# Proteome time course of human MDA-MB-231 breast cancer cells treated with a USP9X inhibitor

MDA-MB-231 triple-negative breast cancer cells were treated with the USP9X inhibitor WEHI-092 or with DMSO for 30 minutes, 6 hours or 24 hours, and whole-cell proteomes were measured. USP9X is a deubiquitinase, an enzyme that removes ubiquitin from its substrates and so shields them from degradation by the proteasome. Inhibiting it is expected to progressively deplete its substrates. The study reports that USP9X inhibition stalls cells in metaphase of mitosis without killing them.

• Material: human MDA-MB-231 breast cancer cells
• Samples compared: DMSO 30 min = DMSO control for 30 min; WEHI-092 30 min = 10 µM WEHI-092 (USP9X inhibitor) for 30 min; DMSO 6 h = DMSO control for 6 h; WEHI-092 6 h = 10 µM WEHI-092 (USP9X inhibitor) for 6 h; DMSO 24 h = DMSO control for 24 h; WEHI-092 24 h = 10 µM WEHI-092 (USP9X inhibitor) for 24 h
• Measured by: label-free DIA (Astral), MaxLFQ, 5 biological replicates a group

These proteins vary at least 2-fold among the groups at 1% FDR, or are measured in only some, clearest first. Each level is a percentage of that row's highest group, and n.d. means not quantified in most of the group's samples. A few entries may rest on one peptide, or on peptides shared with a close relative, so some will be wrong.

Gene	Description	DMSO 30 min	WEHI-092 30 min	DMSO 6 h	WEHI-092 6 h	DMSO 24 h	WEHI-092 24 h
MLPH	Melanophilin	77	66	100	27	86	33
TTC31	Tetratricopeptide repeat protein 31	76	79	100	21	61	20
AVEN	Cell death regulator Aven	76	71	100	46	92	29
CEP55	Centrosomal protein of 55 kDa	94	80	98	39	100	37
H1-4	Histone H1.4	20	25	60	54	100	96
CFAP97	Cilia- and flagella-associated protein 97	84	66	100	31	85	41
MX1	Interferon-induced GTP-binding protein Mx1	100	94	95	72	96	17
ABHD14A	Protein ABHD14A	92	96	100	48	55	20
PJA1	E3 ubiquitin-protein ligase Praja-1	70	67	90	35	100	39
ACBD6	Acyl-CoA-binding domain-containing protein 6	100	93	94	56	86	49
RPAP2	Putative RNA polymerase II subunit B1 CTD phosphatase RPAP2	96	98	100	47	94	42
PCLAF	PCNA-associated factor	48	66	100	43	53	24
SYDE1	Rho GTPase-activating protein SYDE1	73	73	100	31	85	33
HECTD1	E3 ubiquitin-protein ligase HECTD1	96	97	98	63	100	38
FNBP1L	Formin-binding protein 1-like	76	100	12	18	80	13
PSRC1	Proline/serine-rich coiled-coil protein 1	55	59	83	30	100	57
TXNIP	Thioredoxin-interacting protein	28	22	100	91	37	22
SERPINE1	Plasminogen activator inhibitor 1	46	41	72	100	27	46
NEDD8	Ubiquitin-like protein NEDD8	41	38	95	76	100	56
NAV2	Neuron navigator 2	60	41	76	18	100	58
SLC35A2	UDP-galactose translocator	23	37	37	45	65	100
TOMM7	Mitochondrial import receptor subunit TOM7 homolog	79	100	40	77	21	37
ID1	DNA-binding protein inhibitor ID-1	43	40	51	43	100	39
RBBP8	DNA endonuclease RBBP8	80	87	100	58	70	34
OLFML2A	Olfactomedin-like protein 2A	90	85	100	64	67	27
ICOSLG	ICOS ligand	86	99	100	62	64	31
CYP1B1	Cytochrome P450 1B1	100	98	88	40	100	n.d.
APBB1	Amyloid beta precursor protein binding family B member 1	76	85	100	44	95	42
FBLN1	Fibulin-1	75	100	68	77	37	31
AMY1B/AMY1C/AMY1A/…	Alpha-amylase 1B	59	100	43	47	31	33
NEDD9	Enhancer of filamentation 1	88	91	97	37	100	49
TNFSF10	Tumor necrosis factor ligand superfamily member 10	93	100	80	53	76	31
HNRNPCL1/HNRNPCL3/HNRNPCL4	Heterogeneous nuclear ribonucleoprotein C-like 1	18	24	24	39	70	100
MARCHF7	E3 ubiquitin-protein ligase MARCHF7	66	59	100	46	89	49
TCHP	Trichoplein keratin filament-binding protein	80	81	96	44	100	41
KRTCAP2	Dolichyl-diphosphooligosaccharide--protein glycosyltransferase subunit KCP2	34	36	41	44	71	100
RPL29	Large ribosomal subunit protein eL29	34	46	77	95	94	100
BCL3	B-cell lymphoma 3 protein	89	93	63	45	100	51
APOE	Apolipoprotein E	70	80	77	100	39	31
HYLS1	Centriolar and ciliogenesis-associated protein HYLS1	87	36	75	28	100	51
TAF7	Transcription initiation factor TFIID subunit 7	79	68	92	41	100	78
EIF4EBP1	Eukaryotic translation initiation factor 4E-binding protein 1	26	24	51	31	63	100
EIF1	Eukaryotic translation initiation factor 1	100	62	97	66	50	36
HACD2	Very-long-chain (3R)-3-hydroxyacyl-CoA dehydratase 2	42	38	54	55	96	100
CD274	Programmed cell death 1 ligand 1	33	30	51	57	43	100
MT1E	Metallothionein-1E	34	30	48	79	43	100
CDT1	DNA replication factor Cdt1	32	57	100	44	71	93
ABLIM3	Actin-binding LIM protein 3	90	95	100	49	92	52
GLRX	Glutaredoxin-1	35	48	46	68	75	100
MPG	DNA-3-methyladenine glycosylase	100	85	79	67	80	49
SAA1	Serum amyloid A-1 protein	72	100	93	68	60	30
UBE2E1	Ubiquitin-conjugating enzyme E2 E1	39	34	68	57	65	100
PCSK9	Proprotein convertase subtilisin/kexin type 9	100	93	73	58	86	45
MAP9	Microtubule-associated protein 9	77	71	72	44	100	65
FBXO5	F-box only protein 5	82	76	100	58	67	37
CCDC61	Centrosomal protein CCDC61	87	100	77	46	84	47
OTUB2	Ubiquitin thioesterase OTUB2	100	97	80	72	89	41
PLK1	Serine/threonine-protein kinase PLK1	33	32	59	33	100	48
TNFRSF12A	Tumor necrosis factor receptor superfamily member 12A	64	69	100	82	43	36
TCF25	Ribosome quality control complex subunit TCF25	98	100	99	70	91	46
TPGS1	Tubulin polyglutamylase complex subunit 1	100	85	94	61	64	37
ETS1	Protein C-ets-1	63	63	100	72	46	73
OIP5	Protein Mis18-beta	57	48	80	42	100	58
FZD7	Frizzled-7	99	100	76	73	94	40
ELP6	Elongator complex protein 6	89	100	80	69	59	30
CCN2	CCN family member 2	49	48	67	79	63	100
FAIM	Fas apoptotic inhibitory molecule 1	98	100	94	72	91	38
CSF1	Macrophage colony-stimulating factor 1	77	80	57	49	100	45
PCBP3	Poly(rC)-binding protein 3	48	48	74	58	100	81
DDA1	DET1- and DDB1-associated protein 1	53	43	40	70	94	100
ZFAND6	AN1-type zinc finger protein 6	61	46	49	56	88	100
HMGN3	High mobility group nucleosome-binding domain-containing protein 3	35	85	90	68	100	96
SECTM1	Secreted and transmembrane protein 1	86	95	77	62	100	29
CP	Ceruloplasmin	60	100	48	89	41	45
FADS1	Acyl-CoA (8-3)-desaturase	95	85	100	73	69	47
DHX35	Probable ATP-dependent RNA helicase DHX35	39	38	45	100	38	49
CUL7	Cullin-7	100	99	87	78	81	40
ENTR1	Endosome-associated-trafficking regulator 1	81	99	100	55	79	48
PODXL	Podocalyxin	39	39	58	67	81	100
PTTG1	Securin	39	34	97	52	100	67
FAM20C	Extracellular serine/threonine protein kinase FAM20C	88	92	87	28	100	35
CNTRL	Centriolin	86	100	90	42	73	33
PRRC2B	Protein PRRC2B	100	86	78	38	50	29
THBS4	Thrombospondin-4	62	100	53	64	33	57
SAYSD1	SAYSvFN domain-containing protein 1	43	73	100	29	89	61
TMEM126B	Complex I assembly factor TMEM126B, mitochondrial	42	44	64	65	100	95
ZMYM6	Zinc finger MYM-type protein 6	49	n.d.	37	56	100	91
COL11A1	Collagen alpha-1(XI) chain	54	100	n.d.	71	n.d.	32
DTX3L	E3 ubiquitin-protein ligase DTX3L	85	65	100	39	81	51
FLYWCH1	FLYWCH-type zinc finger-containing protein 1	49	42	68	61	91	100
IGLL5	Immunoglobulin lambda-like polypeptide 5	37	100	39	93	38	36
NUCKS1	Nuclear ubiquitous casein and cyclin-dependent kinase substrate 1	49	52	62	59	100	72
SH2D5	SH2 domain-containing protein 5	34	30	64	41	70	100
C4A	Complement C4-A	71	100	65	91	48	52
TMEM92	Transmembrane protein 92	44	49	51	76	65	100
IGSF8	Immunoglobulin superfamily member 8	51	52	48	67	64	100
ARHGEF10L	Rho guanine nucleotide exchange factor 10-like protein	84	99	100	n.d.	71	50
CEP164	Centrosomal protein of 164 kDa	68	60	100	38	77	68
DDIT4	DNA damage-inducible transcript 4 protein	53	37	53	49	100	99
MEF2A	Myocyte-specific enhancer factor 2A	42	66	100	63	83	70
POSTN	Periostin	76	100	65	82	50	41
CCDC190	Coiled-coil domain-containing protein 190	80	77	100	n.d.	46	56
HERPUD1	Homocysteine-responsive endoplasmic reticulum-resident ubiquitin-like domain member 1 protein	42	46	31	34	49	100
RNFT1	E3 ubiquitin-protein ligase RNFT1	31	39	50	32	66	100
TNK1	Non-receptor tyrosine-protein kinase TNK1	100	97	88	66	86	47
PKN3	Serine/threonine-protein kinase N3	81	64	100	50	78	34
AMD1	S-adenosylmethionine decarboxylase proenzyme	68	56	100	91	45	36
C1orf52	UPF0690 protein C1orf52	41	32	69	46	86	100
SPINT2	Kunitz-type protease inhibitor 2	100	92	74	72	78	45
MICB	MHC class I polypeptide-related sequence B	48	66	52	94	56	100
SMYD4	Protein-lysine N-methyltransferase SMYD4	100	72	76	81	57	37
DDR1	Epithelial discoidin domain-containing receptor 1	83	100	69	68	82	47
IRF9	Interferon regulatory factor 9	90	100	92	54	82	47
GPRASP2	G-protein coupled receptor-associated sorting protein 2	78	93	100	59	98	38
CCDC149	Coiled-coil domain-containing protein 149	100	88	92	57	69	43
RNF135	E3 ubiquitin-protein ligase RNF135	100	94	100	58	87	46
RAD51	DNA repair protein RAD51 homolog 1	74	64	100	49	77	53
CEP112	Centrosomal protein of 112 kDa	76	79	100	48	92	50
TMEM165	Putative divalent cation/proton antiporter TMEM165	46	57	67	61	82	100
ETFRF1	Electron transfer flavoprotein regulatory factor 1	82	72	100	78	54	39
BOD1	Biorientation of chromosomes in cell division protein 1	73	86	100	55	55	41
RNF34	E3 ubiquitin-protein ligase RNF34	85	69	100	48	79	47
TNS4	Tensin-4	86	78	100	71	66	43
JUNB	Transcription factor JunB	52	49	67	100	42	57
XAGE1A	X antigen family member 1	61	47	97	72	68	100
LGALS12	Galectin-12	84	69	49	46	100	52
SLC30A5	Proton-coupled zinc antiporter SLC30A5	52	43	41	66	81	100
TGFB1I1	Transforming growth factor beta-1-induced transcript 1 protein	93	100	97	80	82	45
MRFAP1	MORF4 family-associated protein 1	75	64	100	68	60	42
SSBP3	Single-stranded DNA-binding protein 3	97	83	100	49	60	41
LAPTM5	Lysosomal-associated transmembrane protein 5	38	46	58	60	100	42
JMJD8	JmjC domain-containing protein 8	90	100	75	67	65	42
YRDC	Threonylcarbamoyl-AMP synthase	42	40	51	65	63	100
CLEC3B	Tetranectin	71	100	51	73	40	55
SERPINF1	Pigment epithelium-derived factor	70	100	52	99	44	47
ADAMTS15	A disintegrin and metalloproteinase with thrombospondin motifs 15	79	77	57	45	100	62
FUS	RNA-binding protein FUS	51	40	38	69	80	100
TADA3	Transcriptional adapter 3	83	66	100	54	75	39
IFT46	Intraflagellar transport protein 46 homolog	85	82	100	67	64	50
RNF40	E3 ubiquitin-protein ligase BRE1B	46	50	49	55	68	100
MARCKS	Myristoylated alanine-rich C-kinase substrate	49	59	72	71	100	93
SCAMP1	Secretory carrier-associated membrane protein 1	57	39	71	96	82	100
SSX2IP	Afadin- and alpha-actinin-binding protein	100	93	99	43	73	46
CCDC97	Coiled-coil domain-containing protein 97	100	100	97	64	74	45
RNF8	E3 ubiquitin-protein ligase RNF8	45	64	96	97	100	87
TTC8	Tetratricopeptide repeat protein 8	62	66	100	42	67	56
AFAP1L1	Actin filament-associated protein 1-like 1	78	67	90	51	100	43
PEX16	Peroxisomal membrane protein PEX16	42	57	64	54	83	100
UFM1	Ubiquitin-fold modifier 1	42	50	69	66	70	100
FHIP2B	FHF complex subunit HOOK-interacting protein 2B	84	81	100	62	61	45
PKP3	Plakophilin-3	100	97	96	80	87	46
BATF3	Basic leucine zipper transcriptional factor ATF-like 3	41	n.d.	100	50	97	48
MERTK	Tyrosine-protein kinase Mer	45	69	62	63	66	100
PLEKHS1	Pleckstrin homology domain-containing family S member 1	75	93	100	61	71	41
SGCB	Beta-sarcoglycan	71	86	100	65	82	44
APOBEC3C	DNA dC->dU-editing enzyme APOBEC-3C	94	93	100	74	85	48
JTB	Protein JTB	46	42	77	58	82	100
CCDC8	Coiled-coil domain-containing protein 8	56	77	87	41	100	93
FZD1	Frizzled-1	97	100	97	80	79	44
BMP4	Bone morphogenetic protein 4	100	90	74	50	76	79
KCTD2	BTB/POZ domain-containing protein KCTD2	64	n.d.	100	41	80	57
SLC39A9	Zinc transporter ZIP9	81	100	90	44	42	52
PNPLA2	Patatin-like phospholipase domain-containing protein 2	82	77	48	63	78	100
CCDC14	Coiled-coil domain-containing protein 14	77	71	100	n.d.	83	48
GYG1	Glycogenin-1	91	85	100	90	64	48
CDC23	Cell division cycle protein 23 homolog	100	83	75	100	65	50
MT2A	Metallothionein-2	45	50	55	75	70	100
PPP1R3E	Protein phosphatase 1 regulatory subunit 3E	n.d.	47	52	74	100	75
DPH6	Diphthine--ammonia ligase	100	85	57	48	64	44
SLC6A6	Sodium- and chloride-dependent taurine transporter	100	97	85	90	78	47
STC1	Stanniocalcin-1	49	71	41	54	45	100
ADAM19	Disintegrin and metalloproteinase domain-containing protein 19	68	89	100	67	74	42
RAB5IF	GEL complex subunit OPTI	48	69	68	64	85	100
CEBPB	CCAAT/enhancer-binding protein beta	50	52	61	47	80	100
ETV1	ETS translocation variant 1	71	64	46	49	100	71
TPMT	Thiopurine S-methyltransferase	48	60	48	59	59	100
GABARAP	Gamma-aminobutyric acid receptor-associated protein	87	100	73	74	43	45
CERCAM	Inactive glycosyltransferase 25 family member 3	98	87	100	92	59	43
GNG11	Guanine nucleotide-binding protein G(I)/G(S)/G(O) subunit gamma-11	78	93	100	71	81	48
COL2A1	Collagen alpha-1(II) chain	83	100	56	73	56	50
NKAP	NF-kappa-B-activating protein	48	48	71	59	100	86
MAPK6	Mitogen-activated protein kinase 6	58	82	72	100	78	45
SELENOS	Selenoprotein S	45	52	72	82	78	100
COL1A2	Collagen alpha-2(I) chain	78	100	57	75	48	52
SHQ1	Protein SHQ1 homolog	68	60	100	74	61	48
CHMP3	Charged multivesicular body protein 3	100	79	82	84	84	46
MMGT1	ER membrane protein complex subunit 5	47	57	100	91	61	83
YBX3	Y-box-binding protein 3	61	48	75	55	68	100
ARHGAP24	Rho GTPase-activating protein 24	88	100	90	64	79	49
CARD6	Caspase recruitment domain-containing protein 6	98	100	93	60	80	46
COL1A1	Collagen alpha-1(I) chain	67	100	48	52	49	48
BAIAP2	BAR/IMD domain-containing adapter protein 2	81	96	100	80	67	48
MECOM	Histone-lysine N-methyltransferase MECOM	50	63	100	80	49	94
HMGN2	Non-histone chromosomal protein HMG-17	100	89	66	76	50	57
MALSU1	Mitochondrial assembly of ribosomal large subunit protein 1	50	52	57	52	63	100

Several proteins fall in cells treated with WEHI-092 for 6 and 24 h compared with matched DMSO controls. These include the centrosomal protein CEP55 and the E3 ubiquitin ligases HECTD1 and PJA1; CEP55 and HECTD1 were among those the authors found depleted across cell lines after USP9X inhibition.